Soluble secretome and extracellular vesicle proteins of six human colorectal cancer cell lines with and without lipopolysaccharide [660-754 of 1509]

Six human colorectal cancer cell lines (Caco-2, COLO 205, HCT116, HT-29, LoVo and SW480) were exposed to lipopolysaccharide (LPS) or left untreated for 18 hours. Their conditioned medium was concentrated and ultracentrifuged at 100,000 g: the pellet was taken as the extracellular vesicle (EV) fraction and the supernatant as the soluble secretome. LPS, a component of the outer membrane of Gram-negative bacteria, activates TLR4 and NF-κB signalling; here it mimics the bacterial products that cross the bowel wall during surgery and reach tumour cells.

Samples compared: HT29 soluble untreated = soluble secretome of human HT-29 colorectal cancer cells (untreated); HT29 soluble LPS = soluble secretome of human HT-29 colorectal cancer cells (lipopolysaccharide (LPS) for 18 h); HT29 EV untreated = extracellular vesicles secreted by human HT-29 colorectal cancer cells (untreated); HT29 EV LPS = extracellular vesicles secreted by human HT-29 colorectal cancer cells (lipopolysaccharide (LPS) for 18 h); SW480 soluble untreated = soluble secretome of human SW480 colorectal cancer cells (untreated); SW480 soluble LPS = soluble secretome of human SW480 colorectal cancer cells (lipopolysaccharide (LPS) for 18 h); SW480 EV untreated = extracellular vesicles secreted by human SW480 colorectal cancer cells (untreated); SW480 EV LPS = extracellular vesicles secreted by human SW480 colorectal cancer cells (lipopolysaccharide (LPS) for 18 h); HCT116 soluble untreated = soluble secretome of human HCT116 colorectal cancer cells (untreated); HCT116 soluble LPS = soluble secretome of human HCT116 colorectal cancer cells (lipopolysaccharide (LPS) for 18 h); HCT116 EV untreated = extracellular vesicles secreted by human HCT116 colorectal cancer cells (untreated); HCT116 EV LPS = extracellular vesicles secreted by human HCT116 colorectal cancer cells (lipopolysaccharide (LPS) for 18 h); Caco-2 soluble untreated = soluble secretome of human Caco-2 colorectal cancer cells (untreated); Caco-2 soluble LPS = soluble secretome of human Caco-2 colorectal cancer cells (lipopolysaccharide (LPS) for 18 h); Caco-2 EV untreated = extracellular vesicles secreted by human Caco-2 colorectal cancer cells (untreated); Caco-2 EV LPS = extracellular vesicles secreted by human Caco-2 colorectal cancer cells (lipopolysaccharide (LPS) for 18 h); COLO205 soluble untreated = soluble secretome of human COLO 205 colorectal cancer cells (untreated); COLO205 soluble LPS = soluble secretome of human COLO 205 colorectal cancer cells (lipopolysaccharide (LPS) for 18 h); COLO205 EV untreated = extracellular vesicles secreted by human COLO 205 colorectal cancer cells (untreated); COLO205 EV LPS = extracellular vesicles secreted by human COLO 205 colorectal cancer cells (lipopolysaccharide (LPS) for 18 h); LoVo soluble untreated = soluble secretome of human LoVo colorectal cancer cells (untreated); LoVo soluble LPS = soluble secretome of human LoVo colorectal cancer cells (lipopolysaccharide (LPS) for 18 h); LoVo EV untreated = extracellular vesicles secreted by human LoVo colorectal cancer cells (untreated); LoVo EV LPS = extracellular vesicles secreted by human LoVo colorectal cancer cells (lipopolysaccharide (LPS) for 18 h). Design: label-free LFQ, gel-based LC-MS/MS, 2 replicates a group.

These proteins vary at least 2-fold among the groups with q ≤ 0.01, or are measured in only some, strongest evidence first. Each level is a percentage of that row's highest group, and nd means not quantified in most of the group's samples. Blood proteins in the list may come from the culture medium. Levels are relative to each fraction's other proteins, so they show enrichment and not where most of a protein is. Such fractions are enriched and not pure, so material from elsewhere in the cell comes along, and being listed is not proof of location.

gene	HT29 soluble untreated	HT29 soluble LPS	HT29 EV untreated	HT29 EV LPS	SW480 soluble untreated	SW480 soluble LPS	SW480 EV untreated	SW480 EV LPS	HCT116 soluble untreated	HCT116 soluble LPS	HCT116 EV untreated	HCT116 EV LPS	Caco-2 soluble untreated	Caco-2 soluble LPS	Caco-2 EV untreated	Caco-2 EV LPS	COLO205 soluble untreated	COLO205 soluble LPS	COLO205 EV untreated	COLO205 EV LPS	LoVo soluble untreated	LoVo soluble LPS	LoVo EV untreated	LoVo EV LPS
CCN3	13	15	8	nd	100	84	4	18	4	3	nd	nd	nd	nd	nd	nd	6	17	nd	nd	nd	nd	nd	nd
VWA1	77	49	100	45	4	2	nd	nd	4	3	nd	16	18	21	22	33	40	62	36	21	nd	nd	nd	nd
PGLS	100	86	34	25	54	66	23	18	31	40	9	10	69	39	2	21	93	83	19	16	89	86	23	14
ACTN4	48	41	46	47	94	100	74	63	27	25	10	9	33	33	27	21	32	26	31	29	30	32	15	13
CLSTN3	75	50	9	13	100	84	4	35	26	28	5	nd	69	79	nd	11	96	94	5	5	nd	nd	nd	nd
RPL10/RPL10L	9	4	100	59	4	9	4	17	2	4	67	54	7	4	25	46	2	nd	14	20	5	6	45	46
SERPINA4	28	21	23	5	nd	nd	nd	nd	nd	nd	nd	nd	100	93	nd	nd	50	59	3	nd	nd	nd	nd	nd
LSS	nd	nd	10	13	nd	nd	17	11	nd	nd	11	5	8	9	98	100	nd	nd	nd	4	nd	nd	11	46
ECH1	44	42	7	11	15	18	nd	nd	4	4	nd	nd	nd	nd	7	7	100	79	9	8	20	22	6	5
RPL12	46	59	23	27	60	65	9	17	92	100	36	42	31	37	12	13	78	98	27	34	71	54	14	4
GPC4/GPC6	19	13	14	10	25	27	39	22	5	7	19	18	nd	nd	nd	nd	87	100	61	23	4	3	6	14
GPRC5A	nd	nd	21	41	nd	nd	13	10	nd	nd	31	49	7	nd	100	80	nd	nd	35	21	3	3	33	58
RPL18	5	3	100	55	12	24	10	15	10	8	56	65	12	22	24	53	5	2	28	32	5	nd	96	51
RPL17	8	5	73	59	10	14	7	23	12	10	60	63	7	8	nd	40	13	8	21	45	7	7	100	48
RNASE4	88	49	5	17	15	12	nd	5	39	44	nd	19	100	81	26	19	22	24	nd	nd	17	13	nd	nd
SERBP1	62	52	12	6	66	49	10	nd	77	100	23	23	6	7	nd	nd	84	89	9	nd	69	64	28	15
RO60	26	72	40	8	43	43	13	10	100	81	13	14	27	37	nd	nd	55	56	7	7	16	23	12	nd
SLC39A10	52	59	28	33	25	29	21	30	11	10	9	12	17	21	17	21	91	100	24	22	7	11	11	12
GCNT3	81	90	42	52	nd	nd	nd	nd	nd	nd	nd	nd	2	9	24	nd	61	100	40	24	72	70	52	67
CUL4B	45	43	40	15	66	65	100	81	53	66	40	27	20	23	19	12	12	7	9	9	13	16	14	22
VASN	9	7	nd	nd	100	98	9	69	27	21	nd	nd	3	3	nd	nd	22	20	nd	nd	nd	nd	nd	nd
GPI	87	100	61	52	77	85	30	32	33	30	12	9	47	40	20	12	56	67	21	21	79	77	25	19
ARPC4	91	64	67	100	43	46	4	17	61	67	25	41	38	92	24	26	61	57	nd	11	87	50	16	16
MSN	51	44	82	94	49	48	100	95	42	38	34	34	20	16	30	18	48	47	73	93	25	23	15	12
CGREF1	7	4	nd	nd	100	83	10	13	nd	nd	nd	nd	4	3	nd	nd	8	12	nd	4	13	12	nd	nd
PPA1	63	66	26	33	25	29	19	12	41	39	25	20	17	21	13	10	100	94	45	34	50	51	24	20
RTCB	6	14	64	51	49	41	100	90	29	30	60	24	24	27	77	79	20	26	70	46	15	21	43	52
HSPD1	51	61	66	36	56	56	45	37	35	32	44	34	56	48	3	8	51	49	22	23	83	100	93	83
PRPF8	5	14	21	30	14	12	67	37	16	20	38	39	6	19	75	100	7	8	63	47	9	6	57	79
PALS2	nd	nd	17	11	nd	2	100	69	nd	nd	5	4	nd	nd	nd	nd	nd	nd	7	5	nd	nd	nd	5
CACYBP	77	81	27	21	41	50	4	10	84	87	25	42	31	37	nd	nd	97	94	12	8	100	100	17	36
LGALS3	21	18	14	11	20	24	25	15	8	7	7	6	87	100	76	55	23	31	5	4	32	27	9	10
PVR	29	26	22	25	33	27	19	27	31	31	19	13	53	45	23	24	81	100	48	60	14	14	9	7
PARP4	16	17	53	100	nd	nd	nd	nd	3	2	71	63	nd	nd	24	30	nd	nd	36	42	nd	nd	41	51
STXBP3	nd	nd	39	47	3	nd	100	73	nd	nd	20	19	nd	nd	29	24	nd	nd	48	52	nd	nd	12	20
SNCG	74	62	25	16	nd	nd	nd	nd	6	8	nd	nd	nd	nd	nd	nd	nd	nd	nd	nd	94	100	3	12
CFB	68	54	20	8	nd	nd	nd	nd	15	16	nd	nd	100	99	nd	2	13	19	nd	3	nd	nd	nd	nd
THUMPD1	26	29	nd	nd	14	14	nd	nd	34	39	nd	4	20	21	nd	nd	43	32	7	nd	84	100	25	20
CRIM1	25	19	nd	nd	41	41	nd	14	100	78	17	nd	71	74	23	28	56	82	5	nd	19	20	6	nd
AGA	40	40	4	nd	11	6	nd	nd	11	8	nd	nd	91	76	nd	nd	100	90	nd	nd	37	62	nd	nd
TOM1L1	10	4	13	21	4	nd	14	20	nd	5	nd	8	nd	nd	18	14	8	14	74	100	6	nd	nd	6
CCAR2	8	13	7	nd	35	22	25	12	26	23	45	55	78	100	42	98	15	24	32	29	11	6	21	18
MTREX	31	39	28	28	40	33	31	34	35	37	55	52	7	17	nd	11	31	28	31	26	44	52	100	87
TMED10	nd	nd	53	100	nd	4	nd	nd	nd	3	12	26	2	nd	8	21	nd	2	44	nd	nd	nd	16	23
TMBIM1	nd	nd	7	34	nd	nd	nd	nd	nd	nd	nd	10	4	3	93	100	3	nd	30	31	nd	nd	9	13
PDS5B	12	7	14	20	3	5	20	11	nd	nd	nd	nd	nd	nd	nd	6	2	nd	100	25	nd	nd	2	nd
HSP90B1/HSP90B2P	10	17	20	11	12	12	12	9	45	45	25	22	98	100	25	37	23	19	10	9	30	35	28	28
QSOX2	20	17	7	10	44	49	25	28	90	100	31	25	14	9	nd	nd	28	21	21	11	nd	nd	nd	nd
AHNAK	32	30	29	43	14	11	28	22	3	3	7	8	7	13	100	54	20	20	42	45	5	5	9	6
EPB41L1	3	7	50	100	nd	nd	33	16	nd	nd	4	10	8	5	49	37	nd	nd	21	39	4	5	17	37
DPYSL2	25	37	47	29	100	100	75	81	22	19	23	21	63	61	30	37	14	10	16	14	53	48	54	59
HK1/HK3	80	88	37	12	100	81	49	39	39	37	4	11	nd	nd	nd	nd	42	34	14	19	14	19	13	13
AK1/AK5	45	47	19	15	72	62	9	15	100	84	11	44	31	14	nd	6	54	51	4	5	71	23	8	8
EIF5A/EIF5AL1/EIF5A2	56	43	17	13	88	88	3	6	85	90	14	20	23	20	nd	nd	77	99	13	6	100	43	4	1
NAPRT	76	100	67	67	33	40	23	12	7	8	nd	nd	nd	nd	36	nd	56	81	41	44	9	13	6	10
FGF19	27	21	2	2	100	99	3	10	13	10	nd	9	nd	nd	nd	nd	3	6	nd	nd	5	6	nd	nd
STK26	nd	nd	27	37	7	nd	82	78	nd	nd	12	nd	nd	8	67	28	6	9	47	100	nd	nd	nd	nd
SLC38A2	nd	nd	4	6	nd	nd	18	12	5	5	100	91	nd	nd	15	21	nd	nd	12	9	nd	nd	13	9
ACY1	31	34	nd	10	36	22	7	17	5	nd	nd	nd	100	79	50	49	39	28	7	8	66	35	12	6
HSPA13	55	46	16	13	55	64	nd	9	18	20	nd	nd	95	98	nd	nd	81	41	8	6	69	100	19	11
GLO1	32	21	8	14	27	26	nd	12	89	67	5	31	61	54	nd	6	85	100	3	13	68	9	4	8
UGDH	35	43	84	100	21	18	44	43	13	12	26	23	39	38	63	61	34	40	85	79	18	25	51	65
SLK	6	18	12	18	5	nd	11	nd	nd	nd	8	5	25	7	100	67	9	5	20	21	14	24	43	62
HLA-B	12	9	21	19	12	15	100	55	24	29	72	64	nd	nd	14	nd	10	nd	15	20	nd	nd	nd	7
MYDGF	15	13	2	nd	14	12	nd	nd	40	48	nd	18	58	100	nd	10	29	35	nd	nd	16	11	nd	nd
KRAS	9	9	100	89	14	16	65	47	5	7	7	27	8	12	20	41	nd	7	17	17	6	7	59	39
USP9X	8	14	31	35	26	24	74	58	13	13	46	45	7	15	100	90	9	6	51	37	6	11	50	61
FBP1	100	75	11	39	nd	nd	nd	nd	nd	nd	nd	nd	3	3	nd	nd	56	38	6	nd	26	27	nd	nd
NOP2	7	nd	5	15	9	8	30	18	11	12	35	39	6	15	33	42	21	16	39	38	8	9	89	100
RPS8	8	6	69	53	10	8	13	44	6	6	100	83	11	7	13	22	3	2	23	14	2	5	23	61
PPL	75	73	10	13	44	22	14	7	4	5	nd	nd	100	96	17	12	6	6	10	11	nd	nd	nd	nd
CHMP3	nd	2	15	19	nd	nd	4	10	nd	nd	nd	3	nd	nd	100	71	nd	nd	7	19	nd	nd	32	6
LRRFIP1	52	65	28	21	22	25	4	21	24	23	17	8	8	8	6	nd	96	100	19	14	22	26	18	14
GSTO1	91	79	21	17	71	53	12	21	54	55	9	15	81	71	12	13	100	76	12	8	59	74	13	14
AKR1C3	98	100	31	43	nd	nd	nd	nd	nd	nd	nd	nd	42	34	29	24	73	73	23	17	32	34	10	8
RSL1D1	nd	nd	46	6	nd	nd	42	32	5	5	18	31	nd	nd	nd	14	2	nd	100	66	nd	nd	60	66
CMPK1	91	88	19	11	23	23	nd	nd	41	29	nd	26	53	67	4	4	40	40	nd	nd	100	27	9	6
COMT	51	56	31	37	nd	nd	nd	nd	4	4	nd	3	51	33	nd	7	nd	16	nd	nd	100	80	30	20
CCL15/CCL3/CCL23	45	38	6	nd	nd	nd	nd	nd	nd	nd	nd	nd	5	6	nd	nd	nd	nd	nd	nd	100	88	5	nd
VPS28	13	12	68	100	nd	10	nd	10	13	9	63	58	9	9	54	20	8	8	21	14	19	12	67	50
SEC23A	40	30	35	13	32	34	26	26	92	85	66	58	100	88	82	72	30	24	11	8	72	65	49	48
NTSR1	nd	nd	19	36	nd	nd	5	6	nd	3	100	82	nd	nd	nd	nd	nd	nd	51	41	nd	nd	51	nd
ARF6	nd	nd	100	95	11	11	nd	18	2	nd	49	43	4	5	26	23	nd	nd	nd	nd	5	nd	20	28
RPS13	6	9	26	35	11	25	5	8	7	18	100	64	11	38	5	5	2	6	6	19	7	12	46	63
PDLIM5	45	44	47	50	7	15	nd	nd	72	79	31	70	65	100	26	22	35	39	14	10	43	26	23	24
PRDX6	47	43	25	23	64	62	2	25	61	46	24	45	82	100	23	17	74	64	6	7	33	10	4	14
TGFB1	10	9	nd	nd	100	78	22	22	38	43	5	20	12	9	nd	nd	16	16	5	nd	20	15	12	nd
RCN1	28	22	23	nd	100	85	17	25	15	13	nd	nd	82	72	3	11	73	77	6	12	81	74	13	15
TPT1/TPT1P8	45	40	13	5	93	100	3	7	67	60	nd	11	33	35	nd	2	17	21	nd	nd	53	18	4	1
PSMC2	17	13	29	37	36	36	85	70	26	24	98	100	40	44	49	59	12	22	52	63	15	19	55	68
COPB1	22	25	35	42	22	16	35	21	22	21	59	49	58	59	97	100	14	11	61	44	15	20	47	61
LRRC1	nd	nd	56	82	nd	8	87	29	nd	nd	24	20	24	22	51	59	11	7	98	100	nd	nd	14	nd
SMURF2	nd	nd	15	nd	nd	nd	26	31	4	5	78	100	nd	nd	nd	nd	nd	nd	nd	nd	nd	nd	nd	nd
SH3BGRL3	100	82	31	41	35	26	nd	nd	36	33	nd	6	21	16	nd	nd	10	18	nd	nd	75	50	13	11
DNPEP	49	45	14	6	32	34	19	24	45	37	8	8	100	90	20	nd	50	50	18	12	59	51	24	18